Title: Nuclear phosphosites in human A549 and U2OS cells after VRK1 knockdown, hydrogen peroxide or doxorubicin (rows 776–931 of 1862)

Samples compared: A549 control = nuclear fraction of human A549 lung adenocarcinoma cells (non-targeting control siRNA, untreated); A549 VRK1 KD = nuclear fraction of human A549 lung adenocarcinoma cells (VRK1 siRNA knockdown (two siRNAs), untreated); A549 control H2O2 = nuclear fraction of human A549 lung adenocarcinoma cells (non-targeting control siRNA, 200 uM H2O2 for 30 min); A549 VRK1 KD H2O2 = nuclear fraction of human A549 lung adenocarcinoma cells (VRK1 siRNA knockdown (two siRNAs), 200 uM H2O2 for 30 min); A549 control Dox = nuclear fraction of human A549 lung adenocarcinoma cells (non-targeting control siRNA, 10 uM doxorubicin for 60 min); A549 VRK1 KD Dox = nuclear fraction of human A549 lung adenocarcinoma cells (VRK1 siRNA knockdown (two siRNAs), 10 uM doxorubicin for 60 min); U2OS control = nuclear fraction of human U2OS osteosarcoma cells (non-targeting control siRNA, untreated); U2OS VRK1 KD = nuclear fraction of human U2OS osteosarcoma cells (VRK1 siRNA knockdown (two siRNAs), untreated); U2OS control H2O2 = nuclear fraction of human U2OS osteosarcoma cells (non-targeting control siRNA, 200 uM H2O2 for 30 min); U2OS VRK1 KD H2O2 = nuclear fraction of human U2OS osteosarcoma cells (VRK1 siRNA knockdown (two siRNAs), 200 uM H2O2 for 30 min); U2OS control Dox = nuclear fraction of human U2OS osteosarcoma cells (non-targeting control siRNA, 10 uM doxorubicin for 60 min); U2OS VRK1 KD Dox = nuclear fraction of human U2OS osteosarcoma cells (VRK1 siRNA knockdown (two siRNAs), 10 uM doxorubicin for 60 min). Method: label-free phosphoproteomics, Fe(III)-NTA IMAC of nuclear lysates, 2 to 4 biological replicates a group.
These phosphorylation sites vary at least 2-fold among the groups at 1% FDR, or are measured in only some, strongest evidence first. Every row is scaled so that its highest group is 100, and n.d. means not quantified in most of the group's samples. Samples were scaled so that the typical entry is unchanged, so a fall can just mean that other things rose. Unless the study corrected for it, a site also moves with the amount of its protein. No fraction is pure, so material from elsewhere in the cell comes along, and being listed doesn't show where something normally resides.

gene,residue,protein id,name,A549 control,A549 VRK1 KD,A549 control H2O2,A549 VRK1 KD H2O2,A549 control Dox,A549 VRK1 KD Dox,U2OS control,U2OS VRK1 KD,U2OS control H2O2,U2OS VRK1 KD H2O2,U2OS control Dox,U2OS VRK1 KD Dox
PALLD,S641,Q8WX93,Palladin,n.d.,n.d.,n.d.,n.d.,8,n.d.,20,n.d.,86,n.d.,100,78
ABCC2,Y885,Q92887,ATP-binding cassette sub-family C member 2,91,100,58,75,66,75,29,n.d.,22,n.d.,25,n.d.
ZC3H7B,S217,Q9UGR2,Zinc finger CCCH domain-containing protein 7B,69,90,100,92,72,82,47,37,44,31,37,35
PLEKHG3,S647,A1L390,Pleckstrin homology domain-containing family G member 3,29,40,44,38,30,43,79,82,89,78,94,100
TAF15,S97,Q92804,TATA-binding protein-associated factor 2N,8,n.d.,32,31,26,37,19,20,60,54,100,95
MLPH,S574,Q9BV36,Melanophilin,100,96,91,97,93,69,25,30,n.d.,n.d.,n.d.,n.d.
BRD4,S1126,O60885,Bromodomain-containing protein 4,46,31,41,40,100,92,23,24,21,21,69,60
SRSF7,S163,Q16629,Serine/arginine-rich splicing factor 7,n.d.,n.d.,n.d.,n.d.,n.d.,10,61,100,32,38,n.d.,n.d.
PTPN14,S707 and/or S708,Q15678,Tyrosine-protein phosphatase non-receptor type 14,n.d.,n.d.,n.d.,n.d.,19,21,76,78,71,100,74,90
MAP1A,S986,P78559,Microtubule-associated protein 1A,11,n.d.,n.d.,n.d.,n.d.,n.d.,89,100,n.d.,n.d.,n.d.,83
TCF20,S966,Q9UGU0,Transcription factor 20,23,25,30,24,74,57,60,59,50,62,99,100
CTNNB1,S552,P35222,Catenin beta-1,23,24,27,28,33,31,53,82,45,83,84,100
PRRC2A,S761,P48634,Protein PRRC2A,100,82,76,77,88,64,41,31,37,33,47,51
MCRIP2,S82,Q9BUT9,MAPK regulated corepressor interacting protein 2,51,92,70,82,86,100,n.d.,n.d.,22,n.d.,32,30
CABIN1,S1439,Q9Y6J0,Calcineurin-binding protein cabin-1,22,n.d.,40,n.d.,18,22,77,89,98,100,73,58
PHC1,S645,P78364,Polyhomeotic-like protein 1,47,n.d.,n.d.,25,31,n.d.,89,90,72,64,89,100
RBM6,S360,P78332,RNA-binding protein 6,n.d.,n.d.,33,36,51,47,19,21,65,64,92,100
CDK13,S340 and/or S342,Q14004,Cyclin-dependent kinase 13,79,69,83,75,100,96,31,31,31,37,38,35
ARHGEF17,S142,Q96PE2,Rho guanine nucleotide exchange factor 17,42,n.d.,40,n.d.,50,32,99,97,93,91,100,94
LMO7,S991,Q8WWI1,LIM domain only protein 7,74,85,76,100,60,77,40,33,41,28,35,32
NCOA5,S381,Q9HCD5,Nuclear receptor coactivator 5,63,49,46,53,20,n.d.,81,69,93,100,51,70
CDCA5,S21,Q96FF9,Sororin,21,39,38,50,45,47,90,100,86,87,79,60
ANLN,S792,Q9NQW6,Anillin,n.d.,n.d.,n.d.,n.d.,n.d.,14,51,60,68,100,51,66
TP53BP1,S525,Q12888,TP53-binding protein 1,38,n.d.,37,22,57,53,59,49,60,55,100,87
NUMA1,S820,Q14980,Nuclear mitotic apparatus protein 1,26,n.d.,70,69,100,90,n.d.,n.d.,23,29,91,89
MDC1,S760,Q14676,Mediator of DNA damage checkpoint protein 1,24,n.d.,n.d.,n.d.,10,n.d.,78,73,100,53,n.d.,83
SF3B1,S129 and/or T142,O75533,Splicing factor 3B subunit 1,100,77,83,90,37,29,72,65,82,76,62,55
HIRIP3,S196 and/or S199,Q9BW71,HIRA-interacting protein 3,30,25,21,24,45,61,32,38,39,54,68,100
RPL14,S139,P50914,Large ribosomal subunit protein eL14,42,85,60,92,79,100,26,27,31,34,24,22
MDC1,T448,Q14676,Mediator of DNA damage checkpoint protein 1,35,29,21,26,20,30,84,99,70,96,71,100
FXR2,S453,P51116,RNA-binding protein FXR2,80,100,88,88,94,87,29,n.d.,29,n.d.,32,n.d.
UIMC1,S101,Q96RL1,BRCA1-A complex subunit RAP80,n.d.,n.d.,27,22,100,81,n.d.,n.d.,n.d.,n.d.,31,n.d.
NUP50,S221,Q9UKX7,Nuclear pore complex protein Nup50,19,n.d.,25,27,100,99,21,24,23,21,94,87
RING1,S38,Q06587,E3 ubiquitin-protein ligase RING1,66,42,35,36,25,23,100,100,70,73,60,59
SIPA1L1,S1508,O43166,Signal-induced proliferation-associated 1-like protein 1,37,31,39,42,42,32,88,83,96,100,82,57
SRRM2,T2289,Q9UQ35,Serine/arginine repetitive matrix protein 2,37,41,84,69,100,98,29,22,40,37,57,47
PDAP1,S60 and/or S63,Q13442,28 kDa heat- and acid-stable phosphoprotein,62,58,50,64,100,95,27,33,24,27,58,61
SAFB2,S207,Q14151,Scaffold attachment factor B2,30,24,21,17,65,56,56,42,75,55,100,80
AHNAK,S216,Q09666,Neuroblast differentiation-associated protein AHNAK,84,34,53,26,39,22,80,62,43,35,100,71
ITSN2,S884,Q9NZM3,Intersectin-2,79,91,79,100,100,99,40,35,40,47,52,50
THOC2,S1393,Q8NI27,THO complex subunit 2,47,62,88,73,100,94,27,25,32,33,33,29
LIMCH1,S718,Q9UPQ0,LIM and calponin homology domains-containing protein 1,72,100,48,38,61,58,42,34,21,18,34,20
MAP4,S358,P27816,Microtubule-associated protein 4,35,21,35,17,52,38,83,86,64,57,69,100
NFYA,S326,P23511,Nuclear transcription factor Y subunit alpha,100,54,57,50,15,15,44,39,46,36,n.d.,n.d.
EIF4B,S597,P23588,Eukaryotic translation initiation factor 4B,87,53,41,58,78,86,27,20,20,13,52,100
VIM,S25,P08670,Vimentin,9,n.d.,n.d.,n.d.,12,26,62,59,n.d.,77,52,100
SRSF8,S153,Q9BRL6,Serine/arginine-rich splicing factor 8,21,55,53,61,49,57,83,100,84,96,92,96
PSIP1,S206,O75475,PC4 and SFRS1-interacting protein,68,44,100,79,79,44,47,41,65,55,38,24
AGFG1,T177,P52594,Arf-GAP domain and FG repeat-containing protein 1,100,54,n.d.,37,51,56,22,19,12,n.d.,46,60
ITGB4,S1457,P16144,Integrin beta-4,84,57,34,49,78,100,28,26,26,28,40,26
FAM83H,S523,Q6ZRV2,Protein FAM83H,100,91,85,93,89,73,35,44,40,43,37,36
ARHGEF17,S420,Q96PE2,Rho guanine nucleotide exchange factor 17,70,n.d.,21,n.d.,33,46,88,63,71,47,100,84
ZNF148,S665,Q9UQR1,Zinc finger protein 148,31,27,23,18,52,63,44,41,35,34,80,100
MYO18A,S2043,Q92614,Unconventional myosin-XVIIIa,100,94,85,87,90,100,42,31,34,38,43,48
MSL1,T402,Q68DK7,Male-specific lethal 1 homolog,n.d.,n.d.,21,n.d.,28,n.d.,96,100,94,100,63,97
MTUS1,S740,Q9ULD2,Microtubule-associated tumor suppressor 1,47,36,37,43,100,87,50,n.d.,36,19,23,38
ZC3HC1,S354,Q86WB0,Zinc finger C3HC-type protein 1,100,75,86,97,95,95,25,23,23,19,46,52
SF3B1,S194,O75533,Splicing factor 3B subunit 1,84,67,100,92,19,n.d.,60,53,76,74,36,n.d.
NFRKB,S228,Q6P4R8,Nuclear factor related to kappa-B-binding protein,21,26,30,29,27,27,32,46,31,41,100,71
SPTBN1,T2328,Q01082,"Spectrin beta chain, non-erythrocytic 1",23,22,28,30,29,29,50,37,38,37,100,91
LARP7,S298,Q4G0J3,La-related protein 7,53,38,86,83,100,46,23,25,44,46,30,23
LARP1,S824,Q6PKG0,La-related protein 1,73,82,77,90,100,73,32,23,28,27,37,34
TJP2,S130,Q9UDY2,Tight junction protein 2,17,23,15,16,18,29,69,100,53,70,57,78
ARID5B,S264,Q14865,AT-rich interactive domain-containing protein 5B,n.d.,n.d.,n.d.,17,27,22,47,63,55,98,75,100
TERF1,S7 and/or S11,P54274,Telomeric repeat-binding factor 1,34,32,37,31,32,32,92,89,91,100,98,96
LSM14A,S183 and/or S192,Q8ND56,Protein LSM14 homolog A,95,100,31,47,45,50,44,32,22,13,35,30
TCF20,S1335,Q9UGU0,Transcription factor 20,15,30,26,n.d.,24,35,68,100,67,76,50,57
CABIN1,S1442,Q9Y6J0,Calcineurin-binding protein cabin-1,22,n.d.,40,n.d.,18,22,77,89,98,100,73,58
SRRM2,S1233,Q9UQ35,Serine/arginine repetitive matrix protein 2,n.d.,n.d.,57,100,45,57,11,12,62,68,75,43
SCRIB,S1276,Q14160,Protein scribble homolog,n.d.,n.d.,n.d.,n.d.,n.d.,n.d.,86,100,70,91,30,31
GPRIN2,S122,O60269,G protein-regulated inducer of neurite outgrowth 2,100,n.d.,n.d.,n.d.,96,65,10,n.d.,21,n.d.,n.d.,n.d.
LMNB2,S420,Q03252,Lamin-B2,34,42,24,32,29,38,87,63,54,70,69,100
POGZ,S1364,Q7Z3K3,Pogo transposable element with ZNF domain,40,33,46,33,47,39,100,94,88,79,88,66
GTF2I,S823,P78347,General transcription factor II-I,n.d.,26,18,13,29,10,49,12,100,n.d.,10,n.d.
ZNF609,S758,O15014,Zinc finger protein 609,49,42,36,31,93,73,50,50,37,43,83,100
MIS18BP1,S690,Q6P0N0,Mis18-binding protein 1,17,32,27,33,32,35,79,84,98,100,73,70
XPC,S397 and/or S398 and/or S399,Q01831,DNA repair protein complementing XP-C cells,9,n.d.,n.d.,n.d.,20,n.d.,100,26,79,n.d.,35,n.d.
SMARCA4,S1382,P51532,SWI/SNF-related matrix-associated actin-dependent regulator of chromatin subfamily A member 4,n.d.,n.d.,n.d.,n.d.,n.d.,n.d.,75,100,63,64,19,24
ZNF280B,S114,Q86YH2,Zinc finger protein 280B,35,54,26,32,20,36,59,44,63,46,79,100
HNRNPK,S216,P61978,Heterogeneous nuclear ribonucleoprotein K,56,50,39,51,32,35,95,100,87,97,94,100
KRT7,Y40,P08729,"Keratin, type II cytoskeletal 7",85,100,85,89,n.d.,n.d.,13,n.d.,13,n.d.,n.d.,n.d.
ORC2,T226,Q13416,Origin recognition complex subunit 2,23,49,34,41,56,76,78,82,68,82,100,98
HNRNPA3,S366,P51991,Heterogeneous nuclear ribonucleoprotein A3,43,40,56,52,43,30,60,78,79,100,73,72
MDC1,S780,Q14676,Mediator of DNA damage checkpoint protein 1,26,n.d.,n.d.,n.d.,10,n.d.,85,79,100,60,n.d.,90
TOP2A,S1377,P11388,DNA topoisomerase 2-alpha,44,66,58,86,24,45,88,76,95,100,34,56
CHAMP1,S459,Q96JM3,Chromosome alignment-maintaining phosphoprotein 1,49,41,44,38,47,41,81,100,83,81,64,85
ZCCHC8,S658,Q6NZY4,Zinc finger CCHC domain-containing protein 8,100,52,50,43,35,23,49,33,27,18,25,22
CENPT,S47,Q96BT3,Centromere protein T,57,37,39,33,40,34,100,93,84,98,64,46
NUMA1,S1852,Q14980,Nuclear mitotic apparatus protein 1,n.d.,n.d.,n.d.,n.d.,n.d.,n.d.,16,n.d.,100,n.d.,n.d.,n.d.
SP3,S566,Q02447,Transcription factor Sp3,59,n.d.,32,29,20,n.d.,51,53,100,87,68,72
ESS2,S395,Q96DF8,Splicing factor ESS-2 homolog,100,68,70,82,19,n.d.,51,69,73,75,n.d.,n.d.
LARP1,T782,Q6PKG0,La-related protein 1,99,54,81,69,100,80,32,27,35,30,48,42
LMNB1,T20,P20700,Lamin-B1,41,31,66,47,43,35,74,89,93,100,75,68
OCC1,S28,Q8TAD7,Overexpressed in colon carcinoma 1 protein,100,83,92,93,89,93,33,39,34,32,31,18
CHD9,S2075 and/or S2079,Q3L8U1,Chromodomain-helicase-DNA-binding protein 9,99,68,100,72,67,46,59,41,51,31,31,n.d.
DPF2,S244 and/or T248,Q92785,Zinc finger protein ubi-d4,24,14,31,46,50,35,60,76,69,100,73,95
ELF3,S254,P78545,ETS-related transcription factor Elf-3,97,66,92,100,30,24,16,n.d.,32,n.d.,14,n.d.
SLTM,S543,Q9NWH9,SAFB-like transcription modulator,n.d.,n.d.,10,n.d.,33,n.d.,79,100,73,n.d.,57,n.d.
HMGA1,S36,P17096,High mobility group protein HMG-I/HMG-Y,20,44,39,58,33,35,52,67,56,100,48,55
RPL18A,S71,Q02543,Large ribosomal subunit protein eL20,58,74,79,73,100,84,41,33,38,27,47,35
CIC,S2282,Q96RK0,Protein capicua homolog,100,91,57,63,23,49,37,49,32,29,n.d.,21
CDK13,S437 and/or S439,Q14004,Cyclin-dependent kinase 13,73,92,70,74,100,86,34,n.d.,n.d.,23,32,n.d.
PRRC2A,S764,P48634,Protein PRRC2A,100,82,76,77,88,64,41,35,40,33,47,51
SRRM2,S2382,Q9UQ35,Serine/arginine repetitive matrix protein 2,97,74,88,87,83,100,39,24,41,36,53,42
ACIN1,S240 and/or S243,Q9UKV3,Apoptotic chromatin condensation inducer in the nucleus,90,37,100,59,72,49,23,15,30,25,37,38
PKP3,Y176,Q9Y446,Plakophilin-3,100,86,70,72,70,70,n.d.,n.d.,11,n.d.,n.d.,n.d.
CAV2,S23,P51636,Caveolin-2,77,59,83,55,100,68,50,32,36,20,37,24
PTPN13,S1014,Q12923,Tyrosine-protein phosphatase non-receptor type 13,45,n.d.,n.d.,n.d.,16,n.d.,61,58,73,n.d.,100,57
ZC3H11A,S108,O75152,Zinc finger CCCH domain-containing protein 11A,26,35,36,48,27,34,57,62,73,100,58,68
TJP2,S430,Q9UDY2,Tight junction protein 2,n.d.,n.d.,16,n.d.,16,20,n.d.,98,n.d.,93,n.d.,100
BCLAF1,T341,Q9NYF8,Bcl-2-associated transcription factor 1,22,n.d.,56,72,35,46,35,29,81,100,52,53
PLEKHG3,S617,A1L390,Pleckstrin homology domain-containing family G member 3,16,n.d.,n.d.,n.d.,n.d.,n.d.,54,n.d.,69,70,64,100
NEXN,S243,Q0ZGT2,Nexilin,29,n.d.,19,27,14,23,88,100,80,82,69,72
COIL,S487,P38432,Coilin,41,23,39,27,23,32,68,89,81,100,27,53
NIPBL,S2672,Q6KC79,Nipped-B-like protein,19,26,22,24,35,26,57,76,75,100,77,78
ZNF532,S307,Q9HCE3,Zinc finger protein 532,28,n.d.,n.d.,n.d.,n.d.,17,86,100,94,89,n.d.,n.d.
PLEKHG3,S618,A1L390,Pleckstrin homology domain-containing family G member 3,17,n.d.,32,n.d.,n.d.,n.d.,59,65,65,78,69,100
MKI67,S3041,P46013,Proliferation marker protein Ki-67,31,31,86,100,69,37,14,n.d.,23,24,17,24
SPTBN1,S2340,Q01082,"Spectrin beta chain, non-erythrocytic 1",31,36,20,n.d.,n.d.,n.d.,89,81,77,78,n.d.,100
THRAP3,S560,Q9Y2W1,Thyroid hormone receptor-associated protein 3,13,n.d.,38,45,n.d.,n.d.,44,59,83,100,41,57
TMPO,S158,P42166,"Lamina-associated polypeptide 2, isoform alpha",100,n.d.,53,51,n.d.,65,23,n.d.,23,19,n.d.,n.d.
BCLAF3,S80,A2AJT9,BCLAF1 and THRAP3 family member 3,66,84,95,88,100,72,29,28,34,28,33,37
SETD1A,T1167 and/or S1169,O15047,Histone-lysine N-methyltransferase SETD1A,53,48,71,50,100,75,13,n.d.,25,n.d.,33,n.d.
ZC3H7B,T224,Q9UGR2,Zinc finger CCCH domain-containing protein 7B,69,87,100,92,72,90,57,39,44,31,37,32
AKR1C2/AKR1C1/AKR1C3/…,S73,P52895,Aldo-keto reductase family 1 member C2,n.d.,98,37,80,34,100,n.d.,13,n.d.,n.d.,n.d.,n.d.
CRACD,S874,Q6ZU35,Capping protein-inhibiting regulator of actin dynamics,13,n.d.,n.d.,n.d.,19,29,78,85,78,97,100,79
LIMA1,S368,Q9UHB6,LIM domain and actin-binding protein 1,17,33,38,37,39,30,34,51,48,61,65,100
SRC,S17,P12931,Proto-oncogene tyrosine-protein kinase Src,54,58,77,64,100,67,50,44,34,31,26,30
MISP,S156,Q8IVT2,Mitotic interactor and substrate of PLK1,83,67,100,80,91,65,40,28,44,29,42,30
C9orf78,S261,Q9NZ63,Splicing factor C9orf78,76,64,93,81,36,40,77,90,87,100,37,46
SQSTM1,S366,Q13501,Sequestosome-1,100,84,56,58,44,59,20,26,19,n.d.,26,n.d.
SUN2,S12,Q9UH99,SUN domain-containing protein 2,55,36,100,54,94,54,24,25,28,30,27,27
CDC5L,T396,Q99459,Cell division cycle 5-like protein,52,54,79,66,22,n.d.,91,95,91,100,n.d.,n.d.
ATF7IP,S113,Q6VMQ6,Activating transcription factor 7-interacting protein 1,92,100,67,92,47,52,39,37,39,33,56,52
CDC5L,S393,Q99459,Cell division cycle 5-like protein,n.d.,50,65,75,n.d.,15,74,79,95,100,n.d.,n.d.
PPP1R18,S145,Q6NYC8,Phostensin,47,55,38,43,31,45,100,99,93,91,84,90
ABCC2,S878,Q92887,ATP-binding cassette sub-family C member 2,44,100,54,85,82,91,29,27,37,24,31,28
THRAP3,S406,Q9Y2W1,Thyroid hormone receptor-associated protein 3,34,38,60,60,35,39,56,68,90,100,70,61
ANLN,S182,Q9NQW6,Anillin,29,42,31,33,53,57,100,93,81,84,88,94
NHS,S551,Q6T4R5,Actin remodeling regulator NHS,56,90,58,100,75,95,31,32,39,n.d.,n.d.,40
NCOR1,S2184,O75376,Nuclear receptor corepressor 1,100,58,62,65,60,59,28,22,n.d.,24,53,46
FANCD2,S891,Q9BXW9,Fanconi anemia group D2 protein,10,n.d.,45,54,27,n.d.,n.d.,n.d.,89,100,n.d.,n.d.
SPTAN1,S1323,Q13813,"Spectrin alpha chain, non-erythrocytic 1",30,24,30,20,33,28,60,66,70,59,100,85
TMPO,S433,P42166,"Lamina-associated polypeptide 2, isoform alpha",32,27,92,44,100,54,n.d.,14,21,22,18,n.d.
SPECC1L,S384,Q69YQ0,Cytospin-A,34,36,34,41,45,42,64,78,65,78,100,96
LYN/HCK,Y397,P07948,Tyrosine-protein kinase Lyn,77,100,68,98,73,87,39,43,40,43,43,43
RPL4,S295,P36578,Large ribosomal subunit protein uL4,48,100,58,92,75,73,26,33,24,29,24,30
MBP,S96,P02686,Myelin basic protein,79,94,84,94,94,100,35,n.d.,n.d.,29,60,32
SYNPO,S754,Q8N3V7,Synaptopodin,42,30,35,29,33,35,100,83,83,72,89,72
UHRF1,S287,Q96T88,E3 ubiquitin-protein ligase UHRF1,24,35,20,32,24,34,78,100,61,67,55,55
EIF4G3,S495,O43432,Eukaryotic translation initiation factor 4 gamma 3,95,73,72,75,99,100,40,34,25,n.d.,48,43
MPDZ,S230,O75970,Multiple PDZ domain protein,100,61,51,55,51,71,27,18,26,16,25,24
TOP2B,S1424,Q02880,DNA topoisomerase 2-beta,66,100,84,90,44,62,70,57,63,57,35,28
CTNND1,S320,O60716,Catenin delta-1,70,61,68,69,100,72,28,31,29,30,38,28
TNKS1BP1,S1666,Q9C0C2,182 kDa tankyrase-1-binding protein,100,62,85,65,82,74,29,29,38,38,34,34
FLNC,S2233,Q14315,Filamin-C,n.d.,n.d.,n.d.,n.d.,n.d.,n.d.,22,32,39,58,67,100